## Zymomonas mobilis ZM4 expressing a Caulobacter β-glucosidase: cellular proteome after growth on glucose, cellobiose or sucrose [1-200 of 401]

Zymomonas mobilis is an ethanol-producing bacterium that ferments glucose, fructose and sucrose but cannot use cellobiose, the glucose disaccharide left over from cellulose breakdown. The strain studied here carries a plasmid expressing a GH3 β-glucosidase from Caulobacter crescentus, and it can grow on cellobiose only after a long adaptation in cellobiose medium or after pre-growth in sucrose. Cell pellets were collected from cultures in rich medium with glucose (the unadapted control), with cellobiose after adaptation, or with sucrose.

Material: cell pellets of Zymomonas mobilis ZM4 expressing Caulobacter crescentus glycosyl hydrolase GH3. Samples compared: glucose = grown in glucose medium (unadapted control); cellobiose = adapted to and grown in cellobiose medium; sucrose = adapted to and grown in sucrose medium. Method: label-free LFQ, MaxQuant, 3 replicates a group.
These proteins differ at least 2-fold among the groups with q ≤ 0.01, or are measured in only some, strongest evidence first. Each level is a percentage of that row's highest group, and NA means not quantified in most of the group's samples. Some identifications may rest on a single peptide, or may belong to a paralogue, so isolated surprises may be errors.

- Uncharacterized protein (ZMO1396) [glucose = <1, cellobiose = 100, sucrose = 3]
- Lytic transglycosylase catalytic (ZMO1186) [glucose = 2, cellobiose = 100, sucrose = 5]
- Short-chain dehydrogenase/reductase SDR (ZMO1576) [glucose = 4, cellobiose = 100, sucrose = 10]
- Aldo/keto reductase (ZMO1344) [glucose = 6, cellobiose = 100, sucrose = 33]
- Aldehyde Dehydrogenase (ZMO1754) [glucose = 7, cellobiose = 100, sucrose = 32]
- Short-chain dehydrogenase/reductase SDR (ZMO1372) [glucose = 6, cellobiose = 100, sucrose = 35]
- 2-nitropropane dioxygenase NPD (ZMO1861) [glucose = 10, cellobiose = 100, sucrose = 17]
- ZMO1088 [glucose = NA, cellobiose = 100, sucrose = 4]
- Levansucrase (sacB) [glucose = 6, cellobiose = 28, sucrose = 100]
- Porin domain-containing protein (ZMO1440) [glucose = 2, cellobiose = 100, sucrose = 6]
- Bifunctional protein FolD (folD) [glucose = 100, cellobiose = 12, sucrose = 88]
- Portal protein (ZMO0380) [glucose = 7, cellobiose = 2, sucrose = 100]
- Extracellular sucrase (sacC) [glucose = 6, cellobiose = 5, sucrose = 100]
- DEAD/DEAH box helicase domain protein (ZMO1417) [glucose = 100, cellobiose = 9, sucrose = 43]
- Peptidase M23 (ZMO1403) [glucose = 6, cellobiose = 100, sucrose = 45]
- Peptidase S74 domain-containing protein (ZMO0399) [glucose = 8, cellobiose = 5, sucrose = 100]
- Anaerobic ribonucleoside-triphosphate reductase (ZMO1025) [glucose = 100, cellobiose = 13, sucrose = 70]
- 5-aminolevulinate synthase (ZMO1198) [glucose = 76, cellobiose = 12, sucrose = 100]
- Uncharacterized protein (ZMO0383) [glucose = 8, cellobiose = 5, sucrose = 100]
- Uncharacterized protein (ZMO1373) [glucose = 9, cellobiose = 100, sucrose = 39]
- DUF2570 domain-containing protein (ZMO0930) [glucose = 6, cellobiose = 9, sucrose = 100]
- Zinc-type alcohol dehydrogenase-like protein (ZMO1696) [glucose = 9, cellobiose = 100, sucrose = 13]
- Ribosyldihydronicotinamide dehydrogenase (Quinone) (ZMO1949) [glucose = 100, cellobiose = 7, sucrose = 66]
- Catalase (ZMO0918) [glucose = 15, cellobiose = 100, sucrose = 38]
- Cyclopropane-fatty-acyl-phospholipid synthase (ZMO1033) [glucose = 15, cellobiose = 100, sucrose = 44]
- Heavy metal transport/detoxification protein (ZMO0916) [glucose = 13, cellobiose = 100, sucrose = 39]
- DUF3617 family protein (ZMO0747) [glucose = 11, cellobiose = 100, sucrose = 37]
- NAD(P)H dehydrogenase (quinone) (trpR) [glucose = 18, cellobiose = 100, sucrose = 41]
- NADH:flavin oxidoreductase/NADH oxidase (ZMO1885) [glucose = 18, cellobiose = 100, sucrose = 33]
- Uncharacterized protein (ZMO1458) [glucose = 100, cellobiose = 12, sucrose = 74]
- Phage major head protein (ZMO0387) [glucose = 12, cellobiose = 12, sucrose = 100]
- Large ribosomal subunit protein uL30 (rpmD) [glucose = 100, cellobiose = 13, sucrose = 53]
- ZMOp39x027 [glucose = 24, cellobiose = 11, sucrose = 100]
- Uncharacterized oxidoreductase YghA (ZMO0309) [glucose = 17, cellobiose = 100, sucrose = 67]
- ABC transporter related protein (ZMO1355) [glucose = 100, cellobiose = 17, sucrose = 68]
- Constituent protein (ZMO0389) [glucose = 10, cellobiose = 6, sucrose = 100]
- Uncharacterized protein (ZMO1521) [glucose = 14, cellobiose = 100, sucrose = 15]
- NERD domain protein (ZMO0894) [glucose = 100, cellobiose = 10, sucrose = 38]
- Alcohol dehydrogenase 1 (adhA) [glucose = 16, cellobiose = 100, sucrose = 43]
- Sulfur globule protein (ZMO1920) [glucose = NA, cellobiose = 100, sucrose = 9]
- Nitrilase/cyanide hydratase and apolipoprotein N-acyltransferase (ZMO1207) [glucose = 18, cellobiose = 100, sucrose = 31]
- DUF2141 domain-containing protein (ZMO1392) [glucose = 16, cellobiose = 100, sucrose = 42]
- SGNH hydrolase-type esterase domain-containing protein (ZMO0445) [glucose = 24, cellobiose = 100, sucrose = 15]
- Carbohydrate-selective porin OprB (ZMO1859) [glucose = 20, cellobiose = 100, sucrose = 87]
- ZMO2041 [glucose = 20, cellobiose = 100, sucrose = 49]
- Calcium-binding EF-hand-containing protein (ZMO1034) [glucose = 17, cellobiose = 100, sucrose = 43]
- Uncharacterized protein (ZMO0390) [glucose = 10, cellobiose = 26, sucrose = 100]
- Cupin domain-containing protein (ZMO0674) [glucose = 18, cellobiose = 100, sucrose = 60]
- Aldose 1-epimerase (ZMO0889) [glucose = 21, cellobiose = 86, sucrose = 100]
- Cold-shock DNA-binding domain protein (ZMO0925) [glucose = 17, cellobiose = 100, sucrose = 28]
- Single-stranded-DNA-specific exonuclease RecJ (ZMO1231) [glucose = 100, cellobiose = 14, sucrose = 53]
- YceI family protein (ZMO1334) [glucose = 20, cellobiose = 100, sucrose = 53]
- Phage shock protein A, PspA (ZMO1063) [glucose = 18, cellobiose = 100, sucrose = 23]
- Short-chain dehydrogenase/reductase SDR (ZMO0318) [glucose = 20, cellobiose = 100, sucrose = 66]
- Mutant aldo/keto reductase (ZMO0976) [glucose = 20, cellobiose = 100, sucrose = 40]
- DUF4136 domain-containing protein (ZMO1641) [glucose = 19, cellobiose = 100, sucrose = 33]
- TIR protein (ZMO1589) [glucose = 100, cellobiose = 22, sucrose = 86]
- 2-nitropropane dioxygenase NPD (ZMO1652) [glucose = 100, cellobiose = 26, sucrose = 76]
- TonB-dependent siderophore receptor (ZMO1822) [glucose = 18, cellobiose = 100, sucrose = 38]
- NLP/P60 protein (ZMO0805) [glucose = 23, cellobiose = 100, sucrose = 44]
- TonB-dependent receptor (ZMO1522) [glucose = 28, cellobiose = 100, sucrose = 21]
- Ankyrin (ZMO0035) [glucose = 23, cellobiose = 100, sucrose = 20]
- Uncharacterized protein (ZMO1700) [glucose = 12, cellobiose = 100, sucrose = 24]
- Lytic murein transglycosylase (ZMO1087) [glucose = 28, cellobiose = 100, sucrose = 22]
- Phosphomethylpyrimidine synthase (thiC) [glucose = 100, cellobiose = 21, sucrose = 67]
- ZMO0998 [glucose = 22, cellobiose = 100, sucrose = 41]
- P-type Cu(+) transporter (ZMO0915) [glucose = 23, cellobiose = 100, sucrose = 48]
- 2-hydroxyacid dehydrogenase homolog (ddh) [glucose = 24, cellobiose = 100, sucrose = 50]
- OsmC family protein (ZMO0693) [glucose = 24, cellobiose = 100, sucrose = 48]
- TonB-dependent siderophore receptor (ZMO1631) [glucose = 8, cellobiose = 100, sucrose = 14]
- Amidohydrolase (ZMO0312) [glucose = 24, cellobiose = 100, sucrose = 43]
- L-2-amino-thiazoline-4-carboxylic acid hydrolase-like protein (ZMO0313) [glucose = 24, cellobiose = 100, sucrose = 37]
- ZMOp33x022 [glucose = 19, cellobiose = 100, sucrose = 25]
- ZMO2003 [glucose = 100, cellobiose = 25, sucrose = 54]
- Secreted protein (ZMO1976) [glucose = 100, cellobiose = 19, sucrose = 74]
- Flagellin domain protein (ZMO0604) [glucose = 100, cellobiose = 23, sucrose = 52]
- Putative quercetin 2,3-dioxygenase ZMO1337 (ZMO1337) [glucose = 22, cellobiose = 100, sucrose = 46]
- Phosphoglucosamine mutase (glmM) [glucose = 100, cellobiose = 27, sucrose = 76]
- Peptidase M24 (ZMO0491) [glucose = 29, cellobiose = 100, sucrose = 45]
- Elongation factor Ts (tsf) [glucose = 100, cellobiose = 26, sucrose = 72]
- Type I secretion membrane fusion protein, HlyD family (ZMO0255) [glucose = 21, cellobiose = 16, sucrose = 100]
- DUF885 domain-containing protein (ZMO0912) [glucose = 26, cellobiose = 100, sucrose = 42]
- Phage shock protein C, PspC (ZMO1065) [glucose = 24, cellobiose = 100, sucrose = 29]
- ZMOp39x018 [glucose = 100, cellobiose = 28, sucrose = 87]
- DUF4230 domain-containing protein (ZMO1872) [glucose = 26, cellobiose = 100, sucrose = 54]
- Pyrimidine 5'-nucleotidase (ZMO0430) [glucose = 100, cellobiose = 22, sucrose = 71]
- ZMO0038 [glucose = 22, cellobiose = 100, sucrose = 80]
- Hopene-associated glycosyltransferase HpnB (ZMO0868) [glucose = 100, cellobiose = 14, sucrose = 26]
- Peptidase M61 domain protein (ZMO1593) [glucose = 29, cellobiose = 100, sucrose = 48]
- Transcriptional regulator, CarD family (ZMO0221) [glucose = 100, cellobiose = 27, sucrose = 59]
- Thiamine pyrophosphate protein TPP binding domain protein (ZMO0687) [glucose = 97, cellobiose = 28, sucrose = 100]
- BolA family protein (ZMO1874) [glucose = 23, cellobiose = 100, sucrose = 21]
- Probable branched-chain-amino-acid aminotransferase (ZMO0343) [glucose = 100, cellobiose = 24, sucrose = 71]
- Succinylglutamic semialdehyde dehydrogenase (ZMO1272) [glucose = 29, cellobiose = 100, sucrose = 38]
- beta-galactosidase (ZMO0904) [glucose = 27, cellobiose = 100, sucrose = 41]
- Lipoprotein (ZMO1892) [glucose = 26, cellobiose = 100, sucrose = 51]
- Type I secretion system ATPase (ZMO0254) [glucose = 18, cellobiose = 21, sucrose = 100]
- Cysteine synthase (ZMO0748) [glucose = 29, cellobiose = 100, sucrose = 38]
- ParB-like nuclease (ZMO0350) [glucose = 29, cellobiose = 100, sucrose = 39]
- Flagellum-specific ATP synthase (ZMO0637) [glucose = 100, cellobiose = 29, sucrose = 53]
- Import inner membrane translocase subunit Tim44 (ZMO1636) [glucose = 100, cellobiose = 31, sucrose = 68]
- Peptidase U32 (ZMO1925) [glucose = 100, cellobiose = 31, sucrose = 98]
- Major intrinsic protein (ZMO0252) [glucose = 16, cellobiose = 13, sucrose = 100]
- Carbohydrate-selective porin OprB (ZMO0847) [glucose = 31, cellobiose = 100, sucrose = 81]
- Uncharacterized protein (ZMO0398) [glucose = 24, cellobiose = 19, sucrose = 100]
- Ribonucleoside-diphosphate reductase subunit beta (ZMO0443) [glucose = 31, cellobiose = 100, sucrose = 44]
- Aldo/keto reductase (ZMO0062) [glucose = 33, cellobiose = 100, sucrose = 46]
- Exodeoxyribonuclease III Xth (ZMO1401) [glucose = 31, cellobiose = 100, sucrose = 49]
- Nucleotide-binding protein ZMO1325 (ZMO1325) [glucose = 26, cellobiose = 100, sucrose = 38]
- Mannitol dehydrogenase domain protein (ZMO1449) [glucose = 30, cellobiose = 100, sucrose = 39]
- TonB-dependent receptor (ZMO1694) [glucose = 31, cellobiose = 100, sucrose = 74]
- fructose-bisphosphate aldolase (ZMO0179) [glucose = 33, cellobiose = 100, sucrose = 56]
- Efflux transporter, RND family, MFP subunit (ZMO1529) [glucose = 32, cellobiose = 100, sucrose = 44]
- Transketolase (ZMO0176) [glucose = 100, cellobiose = 33, sucrose = 69]
- Acyl-CoA:diacylglycerol acyltransferase (ZMO1602) [glucose = 29, cellobiose = 100, sucrose = 41]
- FAD:protein FMN transferase (ZMO1842) [glucose = 43, cellobiose = 100, sucrose = 27]
- Uncharacterized protein (ZMO1587) [glucose = 13, cellobiose = 100, sucrose = 81]
- Ribosome maturation factor RimP (rimP) [glucose = 100, cellobiose = 27, sucrose = 48]
- Aldo/keto reductase (ZMO1984) [glucose = 28, cellobiose = 100, sucrose = 40]
- Large ribosomal subunit protein uL10 (rplJ) [glucose = 100, cellobiose = 29, sucrose = 61]
- Uncharacterized protein (ZMO1007) [glucose = 32, cellobiose = 100, sucrose = 48]
- ATPase-like protein (ZMO0124) [glucose = 100, cellobiose = 30, sucrose = 80]
- beta-lactamase (ZMO1967) [glucose = 26, cellobiose = 100, sucrose = 60]
- Transcriptional regulator, LacI family (ZMO1283) [glucose = 100, cellobiose = 32, sucrose = 51]
- ZMO1424 [glucose = 33, cellobiose = 100, sucrose = 61]
- Oxidoreductase domain protein (ZMO1844) [glucose = 35, cellobiose = 100, sucrose = 53]
- Cytoplasmic protein (ZMO1010) [glucose = 24, cellobiose = 100, sucrose = 41]
- NAD(P)H quinone oxidoreductase, PIG3 family (ZMO1772) [glucose = 34, cellobiose = 100, sucrose = 44]
- Pyridine nucleotide-disulfide oxidoreductase dimerization region (ZMO1211) [glucose = 34, cellobiose = 100, sucrose = 49]
- Probable transcriptional regulatory protein ZMO0153 (ZMO0153) [glucose = 100, cellobiose = 35, sucrose = 71]
- Glycosyl transferase group 1 (ZMO1287) [glucose = 100, cellobiose = 30, sucrose = 63]
- DUF445 domain-containing protein (ZMO0290) [glucose = 29, cellobiose = 100, sucrose = 47]
- Flagellar assembly protein FliH (ZMO0636) [glucose = 100, cellobiose = 31, sucrose = 51]
- Penicillin-binding protein 1A (ZMO0197) [glucose = 32, cellobiose = 100, sucrose = 59]
- Uncharacterized protein (ZMO2014) [glucose = 100, cellobiose = 34, sucrose = 77]
- aminodeoxychorismate synthase (ZMO0113) [glucose = 54, cellobiose = 31, sucrose = 100]
- Sec translocon accessory complex subunit YajC (ZMO1898) [glucose = 100, cellobiose = 31, sucrose = 55]
- Sucrose-6-phosphate hydrolase (sacA) [glucose = 31, cellobiose = 100, sucrose = 61]
- Integration host factor subunit beta (ZMO1801) [glucose = 30, cellobiose = 100, sucrose = 55]
- Uncharacterized protein ZMO1242 (ZMO1242) [glucose = 37, cellobiose = 100, sucrose = 49]
- Antibiotic biosynthesis monooxygenase (ZMO1779) [glucose = 34, cellobiose = 100, sucrose = 79]
- Short-chain dehydrogenase/reductase SDR (ZMO1578) [glucose = 31, cellobiose = 100, sucrose = 41]
- ZMO1507 [glucose = 100, cellobiose = 27, sucrose = 54]
- Leucyl/phenylalanyl-tRNA--protein transferase (aat) [glucose = 32, cellobiose = 100, sucrose = 52]
- Peptidyl-tRNA hydrolase (pth) [glucose = 100, cellobiose = 31, sucrose = 76]
- Methionine synthase (ZMO1746) [glucose = 100, cellobiose = 35, sucrose = 72]
- Alkyl hydroperoxide reductase C (ZMO1732) [glucose = 36, cellobiose = 100, sucrose = 50]
- DUF4167 domain-containing protein (ZMO1511) [glucose = 100, cellobiose = 35, sucrose = 71]
- Murein endopeptidase K (ZMO0331) [glucose = 28, cellobiose = 100, sucrose = 26]
- 17 kDa surface antigen (ZMO0435) [glucose = 22, cellobiose = 100, sucrose = 50]
- Periplasmic glucan biosynthesis protein MdoG (ZMO0905) [glucose = 38, cellobiose = 100, sucrose = 55]
- NAD-dependent epimerase/dehydratase (ZMO0101) [glucose = 30, cellobiose = 100, sucrose = 40]
- Methylated-DNA/protein-cysteine methyltransferase (ZMO1989) [glucose = 38, cellobiose = 100, sucrose = 47]
- Gluconolactonase (gnl) [glucose = 35, cellobiose = 100, sucrose = 76]
- Antibiotic biosynthesis monooxygenase (ZMO1780) [glucose = 31, cellobiose = 100, sucrose = 55]
- Peptidase M28 (ZMO0145) [glucose = 33, cellobiose = 100, sucrose = 48]
- PurR-regulated permease PerM (ZMO0653) [glucose = 29, cellobiose = 100, sucrose = 43]
- Antioxidant, AhpC/TSA family protein (ZMO1655) [glucose = 33, cellobiose = 100, sucrose = 77]
- Cytochrome c biogenesis protein transmembrane region (ZMO1389) [glucose = 37, cellobiose = 100, sucrose = 42]
- Uncharacterized RNA pseudouridine synthase ZMO0505 (ZMO0505) [glucose = 100, cellobiose = 37, sucrose = 78]
- ZMO1812 [glucose = 100, cellobiose = 40, sucrose = 77]
- Acetolactate synthase small subunit (ZMO1140) [glucose = 98, cellobiose = 39, sucrose = 100]
- Uncharacterized protein (ZMO1473) [glucose = 31, cellobiose = 100, sucrose = 62]
- ZMOp33x012 [glucose = 38, cellobiose = 100, sucrose = 54]
- Amidohydrolase 3 (ZMO1273) [glucose = 27, cellobiose = 100, sucrose = 77]
- Phage shock protein B (ZMO1064) [glucose = 27, cellobiose = 100, sucrose = 27]
- PfkB domain protein (ZMO1895) [glucose = 100, cellobiose = 37, sucrose = 71]
- Hopanoid biosynthesis associated radical SAM protein HpnH (ZMO0874) [glucose = 100, cellobiose = 37, sucrose = 79]
- Dihydroxy-acid dehydratase (ilvD) [glucose = 91, cellobiose = 40, sucrose = 100]
- Superoxide dismutase (ZMO1060) [glucose = 35, cellobiose = 100, sucrose = 47]
- Hopanoid biosynthesis associated membrane protein HpnM (ZMO0876) [glucose = 35, cellobiose = 100, sucrose = 84]
- Uncharacterized protein (ZMO1958) [glucose = 22, cellobiose = 100, sucrose = 47]
- DUF1330 domain-containing protein (ZMO0222) [glucose = 100, cellobiose = 35, sucrose = 79]
- ZMO0311 [glucose = 41, cellobiose = 100, sucrose = 49]
- Secretion protein HlyD family protein (ZMO0801) [glucose = 35, cellobiose = 100, sucrose = 89]
- FAS1-like dehydratase domain-containing protein (ZMO0486) [glucose = 37, cellobiose = 100, sucrose = 50]
- ZMOp32x026 [glucose = 100, cellobiose = 42, sucrose = 84]
- C-type lysozyme inhibitor domain-containing protein (ZMO0920) [glucose = 39, cellobiose = 95, sucrose = 100]
- Sel1 domain protein repeat-containing protein (ZMO0068) [glucose = 37, cellobiose = 100, sucrose = 75]
- Short-chain dehydrogenase/reductase SDR (ZMO0797) [glucose = 40, cellobiose = 100, sucrose = 62]
- Uncharacterized protein (ZMO1012) [glucose = 100, cellobiose = 32, sucrose = 70]
- Uncharacterized protein (ZMO0400) [glucose = 30, cellobiose = 50, sucrose = 100]
- Glutamate synthase [NADPH] large chain (ZMO1117) [glucose = 100, cellobiose = 42, sucrose = 91]
- FAD linked oxidase domain protein (ZMO1008) [glucose = 40, cellobiose = 100, sucrose = 63]
- Nucleotidyl transferase (ZMO1100) [glucose = 100, cellobiose = 41, sucrose = 72]
- ATP-dependent helicase HrpB (ZMO0565) [glucose = 100, cellobiose = 36, sucrose = 78]
- Citrate synthase (ZMO1963) [glucose = 100, cellobiose = 43, sucrose = 82]
- Two component transcriptional regulator, winged helix family (ZMO1387) [glucose = 42, cellobiose = 100, sucrose = 68]
- Carbonic anhydrase (ZMO1133) [glucose = 38, cellobiose = 100, sucrose = 63]
- CTP synthase (pyrG) [glucose = 100, cellobiose = 40, sucrose = 80]
- AcrB/AcrD/AcrF family protein (ZMO0500) [glucose = 100, cellobiose = 29, sucrose = 36]
- Squalene-hopene cyclase (ZMO1548) [glucose = 100, cellobiose = 39, sucrose = 94]
- Uncharacterized protein (ZMO0509) [glucose = 32, cellobiose = 100, sucrose = 39]
- Methionine synthase (ZMO1745) [glucose = 100, cellobiose = 40, sucrose = 90]
- Glutamate--cysteine ligase (ZMO1556) [glucose = 41, cellobiose = 100, sucrose = 57]
- ZMOp33x016 [glucose = 33, cellobiose = 100, sucrose = 50]
- ZMO1659 [glucose = 100, cellobiose = 43, sucrose = 82]
- NAD-dependent epimerase/dehydratase (ZMO0205) [glucose = 39, cellobiose = 100, sucrose = 52]
- ZMO0784 [glucose = 100, cellobiose = 30, sucrose = 47]
- ATPase involved in DNA repair (ZMO1536) [glucose = 100, cellobiose = 41, sucrose = 75]

Levansucrase (SacB) and the extracellular sucrase SacC are highest in sucrose-grown cells, as are prophage-like structural proteins such as a portal protein, a major head protein and a peptidase S74 domain protein. Cellobiose-grown cells show their highest levels of catalase, aldo/keto reductases, short-chain dehydrogenases, a lytic transglycosylase and a porin domain protein, which fits oxidative stress and cell-envelope remodelling.